## Amino acids and related amines in rat heart across eight weeks of treadmill endurance training, by sex

Hearts were taken from six-month-old female and male F344 rats that were either sedentary or trained on a treadmill five days a week for one, two, four or eight weeks. The training was progressive, at about 70% of maximal oxygen uptake. Sedentary controls spent 15 minutes a day in a stationary treadmill lane. Amino acids and related amines were quantified by targeted LC-MS/MS with isotope-labelled internal standards.

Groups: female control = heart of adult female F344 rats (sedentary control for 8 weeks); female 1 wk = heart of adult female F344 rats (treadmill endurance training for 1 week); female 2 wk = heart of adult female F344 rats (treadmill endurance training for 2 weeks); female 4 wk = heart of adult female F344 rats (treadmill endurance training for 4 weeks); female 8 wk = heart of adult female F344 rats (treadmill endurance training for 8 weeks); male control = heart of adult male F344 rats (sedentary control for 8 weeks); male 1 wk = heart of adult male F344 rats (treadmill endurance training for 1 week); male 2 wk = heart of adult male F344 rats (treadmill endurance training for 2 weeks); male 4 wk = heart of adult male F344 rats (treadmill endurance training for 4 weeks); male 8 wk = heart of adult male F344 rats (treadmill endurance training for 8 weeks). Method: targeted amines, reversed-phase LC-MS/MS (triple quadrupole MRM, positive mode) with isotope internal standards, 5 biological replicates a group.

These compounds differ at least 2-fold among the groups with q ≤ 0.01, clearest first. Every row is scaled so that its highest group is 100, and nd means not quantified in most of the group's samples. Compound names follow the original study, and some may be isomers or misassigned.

metabolite,female control,female 1 wk,female 2 wk,female 4 wk,female 8 wk,male control,male 1 wk,male 2 wk,male 4 wk,male 8 wk
2-Aminobutyric acid,67,89,100,34,28,23,23,24,26,22
beta-Alanine,20,68,84,52,32,70,100,90,76,61
Citrulline,63,74,100,80,69,41,49,43,41,40
Histidine,52,51,45,73,64,81,67,71,59,100
Cysteine,58,49,51,39,62,82,41,32,68,100
2-Aminoadipic acid,46,80,100,54,36,44,71,58,60,38

2-Aminobutyric acid was higher in female control hearts and after one or two weeks of training than in any male group, and it fell to male-like levels in females after four and eight weeks. beta-Alanine was lowest in sedentary female hearts, and histidine and cysteine peaked in males after eight weeks of training. Only the eight-week training groups share a concurrent sedentary control, so differences at earlier time points may partly reflect when the animals were collected.